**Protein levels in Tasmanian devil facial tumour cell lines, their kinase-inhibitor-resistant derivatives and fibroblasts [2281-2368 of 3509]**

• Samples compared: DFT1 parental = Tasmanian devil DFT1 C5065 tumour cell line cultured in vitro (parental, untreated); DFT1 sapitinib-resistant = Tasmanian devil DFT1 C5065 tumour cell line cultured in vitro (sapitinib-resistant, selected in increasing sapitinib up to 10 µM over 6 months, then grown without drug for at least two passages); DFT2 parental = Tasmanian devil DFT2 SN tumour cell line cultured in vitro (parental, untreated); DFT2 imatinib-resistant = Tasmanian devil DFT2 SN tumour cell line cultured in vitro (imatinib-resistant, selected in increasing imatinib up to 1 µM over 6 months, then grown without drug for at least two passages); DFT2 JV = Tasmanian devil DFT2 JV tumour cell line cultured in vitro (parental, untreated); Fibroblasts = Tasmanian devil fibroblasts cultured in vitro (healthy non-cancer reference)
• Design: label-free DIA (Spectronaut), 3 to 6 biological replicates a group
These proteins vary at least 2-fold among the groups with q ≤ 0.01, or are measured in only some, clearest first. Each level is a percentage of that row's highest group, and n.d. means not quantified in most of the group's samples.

Copper homeostasis protein cutC homolog (CUTC) [A0A7N4PV61]: DFT1 parental = 64, DFT1 sapitinib-resistant = 59, DFT2 parental = 25, DFT2 imatinib-resistant = 31, DFT2 JV = 100, Fibroblasts = 15; Prefoldin subunit 1 (PFDN1) [A0A7N4NMZ0]: DFT1 parental = 82, DFT1 sapitinib-resistant = 61, DFT2 parental = 35, DFT2 imatinib-resistant = 20, DFT2 JV = 35, Fibroblasts = 100; Gephyrin (GPHN) [A0A7N4P4J7]: DFT1 parental = 96, DFT1 sapitinib-resistant = 88, DFT2 parental = 81, DFT2 imatinib-resistant = 100, DFT2 JV = 70, Fibroblasts = 50; SECIS binding protein 2 like (SECISBP2L) [A0A7N4V7B1]: DFT1 parental = 98, DFT1 sapitinib-resistant = 100, DFT2 parental = 77, DFT2 imatinib-resistant = 87, DFT2 JV = 79, Fibroblasts = 45; non-specific serine/threonine protein kinase (CSNK1G1) [A0A7N4PGX3]: DFT1 parental = 41, DFT1 sapitinib-resistant = 34, DFT2 parental = 44, DFT2 imatinib-resistant = 47, DFT2 JV = 48, Fibroblasts = 100; Niban apoptosis regulator 2 (NIBAN2) [A0A7N4PQ12]: DFT1 parental = 38, DFT1 sapitinib-resistant = 50, DFT2 parental = 68, DFT2 imatinib-resistant = 51, DFT2 JV = 62, Fibroblasts = 100; Solute carrier family 38 member 10 (SLC38A10) [G3WTD3]: DFT1 parental = 88, DFT1 sapitinib-resistant = 100, DFT2 parental = 49, DFT2 imatinib-resistant = 60, DFT2 JV = 45, Fibroblasts = 57; Serpin family E member 2 (SERPINE2) [G3W4X5]: DFT1 parental = 53, DFT1 sapitinib-resistant = 100, DFT2 parental = 30, DFT2 imatinib-resistant = 56, DFT2 JV = 44, Fibroblasts = 40; Sortilin related VPS10 domain containing receptor 1 (SORCS1) [G3X2N9]: DFT1 parental = 19, DFT1 sapitinib-resistant = 37, DFT2 parental = 88, DFT2 imatinib-resistant = 46, DFT2 JV = 100, Fibroblasts = 33; Bardet-Biedl syndrome 7 protein homolog (BBS7) [G3W779]: DFT1 parental = 83, DFT1 sapitinib-resistant = 100, DFT2 parental = 32, DFT2 imatinib-resistant = 44, DFT2 JV = 54, Fibroblasts = 48; DNA (cytosine-5)-methyltransferase (LOC100934323) [G3W4E4]: DFT1 parental = 59, DFT1 sapitinib-resistant = 59, DFT2 parental = 79, DFT2 imatinib-resistant = 100, DFT2 JV = 83, Fibroblasts = 31; Carboxypeptidase Q (CPQ) [G3W6W7]: DFT1 parental = 15, DFT1 sapitinib-resistant = n.d., DFT2 parental = n.d., DFT2 imatinib-resistant = n.d., DFT2 JV = n.d., Fibroblasts = 100.
Structural maintenance of chromosomes flexible hinge domain containing 1 (SMCHD1) [G3VI46]: DFT1 parental = 100, DFT1 sapitinib-resistant = 88, DFT2 parental = 64, DFT2 imatinib-resistant = 62, DFT2 JV = 74, Fibroblasts = 42; Ribosomal RNA processing 1B (RRP1B) [A0A7N4V4E0]: DFT1 parental = 84, DFT1 sapitinib-resistant = 85, DFT2 parental = 83, DFT2 imatinib-resistant = 100, DFT2 JV = 82, Fibroblasts = 41; RISC-loading complex subunit TARBP2 (TARBP2) [G3VY97]: DFT1 parental = 86, DFT1 sapitinib-resistant = 100, DFT2 parental = 71, DFT2 imatinib-resistant = 66, DFT2 JV = 64, Fibroblasts = 47; Insulin like growth factor binding protein 6 (IGFBP6) [G3VH21]: DFT1 parental = 57, DFT1 sapitinib-resistant = n.d., DFT2 parental = 27, DFT2 imatinib-resistant = 15, DFT2 JV = n.d., Fibroblasts = 100; Intraflagellar transport protein 57 homolog (IFT57) [G3WIG2]: DFT1 parental = 86, DFT1 sapitinib-resistant = 100, DFT2 parental = 30, DFT2 imatinib-resistant = 35, DFT2 JV = 35, Fibroblasts = 59; PH domain-containing protein (PHLDA2) [G3VR32]: DFT1 parental = n.d., DFT1 sapitinib-resistant = 23, DFT2 parental = 45, DFT2 imatinib-resistant = 47, DFT2 JV = 100, Fibroblasts = 51; 3-hydroxyisobutyryl-CoA hydrolase (HIBCH) [G3WP61]: DFT1 parental = 100, DFT1 sapitinib-resistant = 76, DFT2 parental = 49, DFT2 imatinib-resistant = 52, DFT2 JV = 65, Fibroblasts = 42; NAD(+) kinase (NADK2) [A0A7N4PTZ5]: DFT1 parental = 100, DFT1 sapitinib-resistant = 92, DFT2 parental = 40, DFT2 imatinib-resistant = 55, DFT2 JV = 51, Fibroblasts = 50; Matrin-type domain-containing protein (CIZ1) [A0A7N4UZV2]: DFT1 parental = 100, DFT1 sapitinib-resistant = 88, DFT2 parental = 20, DFT2 imatinib-resistant = n.d., DFT2 JV = n.d., Fibroblasts = n.d.; Mitochondrial ribosomal protein L23 (MRPL23) [G3VIR1]: DFT1 parental = 41, DFT1 sapitinib-resistant = 54, DFT2 parental = 100, DFT2 imatinib-resistant = 85, DFT2 JV = 95, Fibroblasts = 91; Polyadenylate-binding protein (PABPC4) [A0A7N4PXU5]: DFT1 parental = 98, DFT1 sapitinib-resistant = 100, DFT2 parental = 51, DFT2 imatinib-resistant = 65, DFT2 JV = 42, Fibroblasts = 69; Oligophrenin-1 (OPHN1) [G3WSL9]: DFT1 parental = 37, DFT1 sapitinib-resistant = 44, DFT2 parental = 100, DFT2 imatinib-resistant = 89, DFT2 JV = 100, Fibroblasts = 44.
Golgi reassembly stacking protein 2 (GORASP2) [G3WFW0]: DFT1 parental = 45, DFT1 sapitinib-resistant = 50, DFT2 parental = 37, DFT2 imatinib-resistant = 46, DFT2 JV = 47, Fibroblasts = 100; ADAM metallopeptidase domain 10 (ADAM10) [A0A7N4NG47]: DFT1 parental = 53, DFT1 sapitinib-resistant = 45, DFT2 parental = 76, DFT2 imatinib-resistant = 82, DFT2 JV = 100, Fibroblasts = 96; Apolipoprotein D (A0A7N4V1U1): DFT1 parental = 28, DFT1 sapitinib-resistant = 38, DFT2 parental = 75, DFT2 imatinib-resistant = 100, DFT2 JV = 88, Fibroblasts = 18; ATP synthase mitochondrial F1 complex assembly factor 1 (ATPAF1) [A0A7N4V1D7]: DFT1 parental = 80, DFT1 sapitinib-resistant = 100, DFT2 parental = 72, DFT2 imatinib-resistant = 64, DFT2 JV = 80, Fibroblasts = 36; Euchromatic histone lysine methyltransferase 1 (EHMT1) [A0A7N4NTY5]: DFT1 parental = 52, DFT1 sapitinib-resistant = 47, DFT2 parental = 100, DFT2 imatinib-resistant = 87, DFT2 JV = 75, Fibroblasts = 51; Lys-63-specific deubiquitinase (LOC100927276) [G3WEK8]: DFT1 parental = 71, DFT1 sapitinib-resistant = 100, DFT2 parental = 41, DFT2 imatinib-resistant = 50, DFT2 JV = 31, Fibroblasts = 37; Doublecortin like kinase 2 (DCLK2) [G3WXW9]: DFT1 parental = 40, DFT1 sapitinib-resistant = 72, DFT2 parental = 16, DFT2 imatinib-resistant = 45, DFT2 JV = 46, Fibroblasts = 100; Annexin (ANXA4) [G3WNV2]: DFT1 parental = 35, DFT1 sapitinib-resistant = 46, DFT2 parental = 46, DFT2 imatinib-resistant = 47, DFT2 JV = 40, Fibroblasts = 100; Protein phosphatase inhibitor 2 (PPP1R2) [A0A7N4PDS0]: DFT1 parental = 48, DFT1 sapitinib-resistant = 45, DFT2 parental = 62, DFT2 imatinib-resistant = 55, DFT2 JV = 65, Fibroblasts = 100; NBR1 autophagy cargo receptor (NBR1) [A0A7N4PFG2]: DFT1 parental = 61, DFT1 sapitinib-resistant = 54, DFT2 parental = 37, DFT2 imatinib-resistant = 100, DFT2 JV = 44, Fibroblasts = 35; Peptidase M3A/M3B catalytic domain-containing protein (THOP1) [G3WFT1]: DFT1 parental = 100, DFT1 sapitinib-resistant = 91, DFT2 parental = 78, DFT2 imatinib-resistant = 77, DFT2 JV = 69, Fibroblasts = 46; Adducin 1 (ADD1) [G3WDV8]: DFT1 parental = 46, DFT1 sapitinib-resistant = 40, DFT2 parental = 100, DFT2 imatinib-resistant = 62, DFT2 JV = 64, Fibroblasts = 44.
CCCTC-binding factor (CTCF) [A0A7N4NWG6]: DFT1 parental = 60, DFT1 sapitinib-resistant = 43, DFT2 parental = 100, DFT2 imatinib-resistant = 84, DFT2 JV = 89, Fibroblasts = 67; Spectrin alpha, non-erythrocytic 1 (SPTAN1) [A0A7N4PMX3]: DFT1 parental = 100, DFT1 sapitinib-resistant = 78, DFT2 parental = 63, DFT2 imatinib-resistant = 46, DFT2 JV = 55, Fibroblasts = 52; Torsin family 1 member B (TOR1B) [A0A7N4PHW1]: DFT1 parental = 36, DFT1 sapitinib-resistant = 40, DFT2 parental = 48, DFT2 imatinib-resistant = 53, DFT2 JV = 41, Fibroblasts = 100; CARD domain-containing protein (G3VVL9): DFT1 parental = 75, DFT1 sapitinib-resistant = 100, DFT2 parental = 20, DFT2 imatinib-resistant = 34, DFT2 JV = 48, Fibroblasts = 29; Chromosome 15 open reading frame 61 (C15orf61) [A0A7N4PFG7]: DFT1 parental = 100, DFT1 sapitinib-resistant = 84, DFT2 parental = 34, DFT2 imatinib-resistant = 46, DFT2 JV = n.d., Fibroblasts = 41; WD repeat domain 81 (WDR81) [A0A7N4NI11]: DFT1 parental = 56, DFT1 sapitinib-resistant = 68, DFT2 parental = 50, DFT2 imatinib-resistant = 41, DFT2 JV = 47, Fibroblasts = 100; Sorting nexin 1 (SNX1) [G3X2F9]: DFT1 parental = 38, DFT1 sapitinib-resistant = 41, DFT2 parental = 56, DFT2 imatinib-resistant = 44, DFT2 JV = 46, Fibroblasts = 100; ATP-dependent 6-phosphofructokinase (PFKP) [A0A7N4P860]: DFT1 parental = 37, DFT1 sapitinib-resistant = 44, DFT2 parental = 30, DFT2 imatinib-resistant = 34, DFT2 JV = 49, Fibroblasts = 100; Sterile alpha motif domain containing 4A (SAMD4A) [G3WDW4]: DFT1 parental = 54, DFT1 sapitinib-resistant = 45, DFT2 parental = 100, DFT2 imatinib-resistant = 98, DFT2 JV = 57, Fibroblasts = 94; Arp2/3 complex 34 kDa subunit (ARPC2) [A0A7N4PGB6]: DFT1 parental = 47, DFT1 sapitinib-resistant = 46, DFT2 parental = 67, DFT2 imatinib-resistant = 59, DFT2 JV = 69, Fibroblasts = 100; Glucoside xylosyltransferase 1 (GXYLT1) [G3VD51]: DFT1 parental = 38, DFT1 sapitinib-resistant = 40, DFT2 parental = 26, DFT2 imatinib-resistant = 35, DFT2 JV = 30, Fibroblasts = 100; Secretory carrier-associated membrane protein (SCAMP1) [G3WX16]: DFT1 parental = 98, DFT1 sapitinib-resistant = 100, DFT2 parental = 54, DFT2 imatinib-resistant = 61, DFT2 JV = 55, Fibroblasts = 44.
RNA helicase (DDX23) [G3VWM6]: DFT1 parental = 100, DFT1 sapitinib-resistant = 83, DFT2 parental = 59, DFT2 imatinib-resistant = 63, DFT2 JV = 56, Fibroblasts = 45; Mitochondrial import receptor subunit TOM7 homolog (TOMM7) [A0A7N4PQ04]: DFT1 parental = 86, DFT1 sapitinib-resistant = 100, DFT2 parental = 32, DFT2 imatinib-resistant = 19, DFT2 JV = 73, Fibroblasts = 61; GYF domain-containing protein (GIGYF2) [G3W4C4]: DFT1 parental = 43, DFT1 sapitinib-resistant = 59, DFT2 parental = 76, DFT2 imatinib-resistant = 90, DFT2 JV = 77, Fibroblasts = 100; Signal transducer and activator of transcription (STAT2) [A0A7N4PMB2]: DFT1 parental = 100, DFT1 sapitinib-resistant = 94, DFT2 parental = 53, DFT2 imatinib-resistant = 55, DFT2 JV = 47, Fibroblasts = 83; Transmembrane protein 200A (TMEM200A) [A0A7N4UYN2]: DFT1 parental = n.d., DFT1 sapitinib-resistant = n.d., DFT2 parental = n.d., DFT2 imatinib-resistant = 100, DFT2 JV = 19, Fibroblasts = n.d.; Small ribosomal subunit protein uS12m (MRPS12) [A0A7N4NMQ3]: DFT1 parental = 93, DFT1 sapitinib-resistant = 100, DFT2 parental = 52, DFT2 imatinib-resistant = 46, DFT2 JV = 46, Fibroblasts = 42; ADP ribosylation factor like GTPase 15 (ARL15) [A0A7N4PNE8]: DFT1 parental = 42, DFT1 sapitinib-resistant = 44, DFT2 parental = 92, DFT2 imatinib-resistant = 70, DFT2 JV = 100, Fibroblasts = 54; Sad1 and UNC84 domain containing 2 (SUN2) [G3WSZ0]: DFT1 parental = 66, DFT1 sapitinib-resistant = 51, DFT2 parental = 49, DFT2 imatinib-resistant = 42, DFT2 JV = 44, Fibroblasts = 100; GABA type A receptor associated protein like 2 (GABARAPL2) [A0A7N4P5D3]: DFT1 parental = 59, DFT1 sapitinib-resistant = 75, DFT2 parental = 80, DFT2 imatinib-resistant = 100, DFT2 JV = 52, Fibroblasts = 34; RUN and SH3 domain containing 2 (RUSC2) [A0A7N4PLK8]: DFT1 parental = 89, DFT1 sapitinib-resistant = 100, DFT2 parental = 45, DFT2 imatinib-resistant = 36, DFT2 JV = 47, Fibroblasts = 69; Endonuclease/exonuclease/phosphatase domain-containing protein (TDP2) [A0A7N4P3H3]: DFT1 parental = 100, DFT1 sapitinib-resistant = 90, DFT2 parental = 27, DFT2 imatinib-resistant = 48, DFT2 JV = 53, Fibroblasts = 41; Pyridoxal kinase (PDXK) [G3X091]: DFT1 parental = 69, DFT1 sapitinib-resistant = 100, DFT2 parental = 46, DFT2 imatinib-resistant = 55, DFT2 JV = 42, Fibroblasts = 47.
Ragulator complex protein LAMTOR3 (LAMTOR3) [A0A7N4PTM4]: DFT1 parental = 69, DFT1 sapitinib-resistant = 100, DFT2 parental = 71, DFT2 imatinib-resistant = 45, DFT2 JV = 88, Fibroblasts = 61; Histocompatibility minor 13 (HM13) [A0A7N4PFK3]: DFT1 parental = 35, DFT1 sapitinib-resistant = 49, DFT2 parental = 55, DFT2 imatinib-resistant = 50, DFT2 JV = 46, Fibroblasts = 100; Glycine--tRNA ligase (GARS1) [A0A7N4PTH0]: DFT1 parental = 49, DFT1 sapitinib-resistant = 51, DFT2 parental = 83, DFT2 imatinib-resistant = 67, DFT2 JV = 75, Fibroblasts = 100; peptide-methionine (S)-S-oxide reductase (MSRA) [A0A7N4PF50]: DFT1 parental = 82, DFT1 sapitinib-resistant = 100, DFT2 parental = 66, DFT2 imatinib-resistant = 56, DFT2 JV = 54, Fibroblasts = 35; Serine/threonine/tyrosine interacting protein (STYX) [A0A7N4PUW8]: DFT1 parental = 88, DFT1 sapitinib-resistant = 100, DFT2 parental = 59, DFT2 imatinib-resistant = 57, DFT2 JV = 59, Fibroblasts = 37; Putative WW-binding domain-containing protein (ANKRD60) [A0A7N4Q1S1]: DFT1 parental = 47, DFT1 sapitinib-resistant = 51, DFT2 parental = 95, DFT2 imatinib-resistant = 100, DFT2 JV = 76, Fibroblasts = 60; 60 kDa heat shock protein, mitochondrial (HSPD1) [G3WZS7]: DFT1 parental = 100, DFT1 sapitinib-resistant = 87, DFT2 parental = 50, DFT2 imatinib-resistant = 67, DFT2 JV = 49, Fibroblasts = 79; Activated RNA polymerase II transcriptional coactivator p15 (SUB1) [G3WQE5]: DFT1 parental = 100, DFT1 sapitinib-resistant = 81, DFT2 parental = 51, DFT2 imatinib-resistant = 40, DFT2 JV = 45, Fibroblasts = 43; Protein phosphatase 6 regulatory subunit 2 (PPP6R2) [G3WCL4]: DFT1 parental = 89, DFT1 sapitinib-resistant = 87, DFT2 parental = 100, DFT2 imatinib-resistant = 95, DFT2 JV = 87, Fibroblasts = 45; 10-formyltetrahydrofolate dehydrogenase (ALDH1L1) [G3W850]: DFT1 parental = 51, DFT1 sapitinib-resistant = 72, DFT2 parental = 32, DFT2 imatinib-resistant = 23, DFT2 JV = 24, Fibroblasts = 100; Valosin containing protein lysine methyltransferase (VCPKMT) [A0A7N4PXZ3]: DFT1 parental = 43, DFT1 sapitinib-resistant = 33, DFT2 parental = 100, DFT2 imatinib-resistant = 92, DFT2 JV = 70, Fibroblasts = 34; PH domain-containing protein (TRIOBP) [A0A7N4P3N3]: DFT1 parental = 39, DFT1 sapitinib-resistant = 39, DFT2 parental = 92, DFT2 imatinib-resistant = 66, DFT2 JV = 100, Fibroblasts = 54.
Caspase 9 (CASP9) [G3W7H0]: DFT1 parental = 71, DFT1 sapitinib-resistant = 100, DFT2 parental = 88, DFT2 imatinib-resistant = 90, DFT2 JV = 91, Fibroblasts = 35; Translocating chain-associated membrane protein (TRAM1) [G3WKS7]: DFT1 parental = 42, DFT1 sapitinib-resistant = 38, DFT2 parental = 46, DFT2 imatinib-resistant = 47, DFT2 JV = 64, Fibroblasts = 100; cAMP responsive element binding protein 1 (CREB1) [A0A7N4UYD2]: DFT1 parental = 42, DFT1 sapitinib-resistant = 34, DFT2 parental = 100, DFT2 imatinib-resistant = 81, DFT2 JV = 99, Fibroblasts = 78; E2 ubiquitin-conjugating enzyme (UBE2K) [A0A7N4PNL1]: DFT1 parental = 83, DFT1 sapitinib-resistant = 94, DFT2 parental = 65, DFT2 imatinib-resistant = 43, DFT2 JV = 66, Fibroblasts = 100; Dolichol-phosphate mannosyltransferase subunit 3 (DPM3) [A0A7N4P357]: DFT1 parental = 30, DFT1 sapitinib-resistant = 39, DFT2 parental = 30, DFT2 imatinib-resistant = 25, DFT2 JV = 33, Fibroblasts = 100; Methyltransferase like 18 (METTL18) [G3WBF5]: DFT1 parental = 47, DFT1 sapitinib-resistant = 57, DFT2 parental = 46, DFT2 imatinib-resistant = 34, DFT2 JV = 40, Fibroblasts = 100; KIAA0319 like (KIAA0319L) [A0A7N4NR45]: DFT1 parental = 81, DFT1 sapitinib-resistant = 100, DFT2 parental = 59, DFT2 imatinib-resistant = 69, DFT2 JV = 62, Fibroblasts = 49; JunB proto-oncogene, AP-1 transcription factor subunit (JUNB) [A0A7N4P8J8]: DFT1 parental = 31, DFT1 sapitinib-resistant = 27, DFT2 parental = n.d., DFT2 imatinib-resistant = n.d., DFT2 JV = 32, Fibroblasts = 100; Tectonic family member 1 (TCTN1) [G3WLC6]: DFT1 parental = 84, DFT1 sapitinib-resistant = 100, DFT2 parental = 54, DFT2 imatinib-resistant = 46, DFT2 JV = 43, Fibroblasts = 51; Acetyl-CoA acetyltransferase 2 (ACAT2) [A0A7N4PRU0]: DFT1 parental = 59, DFT1 sapitinib-resistant = 53, DFT2 parental = 68, DFT2 imatinib-resistant = 100, DFT2 JV = 69, Fibroblasts = 43; Taxilin alpha (TXLNA) [G3W171]: DFT1 parental = 40, DFT1 sapitinib-resistant = 54, DFT2 parental = 96, DFT2 imatinib-resistant = 100, DFT2 JV = 81, Fibroblasts = 76; Tubulin folding cofactor C (TBCC) [A0A7N4PPB0]: DFT1 parental = 76, DFT1 sapitinib-resistant = 92, DFT2 parental = 100, DFT2 imatinib-resistant = 91, DFT2 JV = 90, Fibroblasts = 49.
Mitochondrial fission regulator (MTFR1L) [A0A7N4PC48]: DFT1 parental = 100, DFT1 sapitinib-resistant = 84, DFT2 parental = 40, DFT2 imatinib-resistant = 45, DFT2 JV = 56, Fibroblasts = 52; Acidic leucine-rich nuclear phosphoprotein 32 family member (LOC100920101) [G3VT46]: DFT1 parental = 68, DFT1 sapitinib-resistant = 73, DFT2 parental = 84, DFT2 imatinib-resistant = 100, DFT2 JV = 80, Fibroblasts = 40; Surfeit 2 (SURF2) [G3VPQ4]: DFT1 parental = 50, DFT1 sapitinib-resistant = 49, DFT2 parental = 84, DFT2 imatinib-resistant = 100, DFT2 JV = 82, Fibroblasts = 36; Retinoic acid receptor RXR (RXRA) [A0A7N4PVY3]: DFT1 parental = 44, DFT1 sapitinib-resistant = 40, DFT2 parental = 100, DFT2 imatinib-resistant = 64, DFT2 JV = 99, Fibroblasts = 57.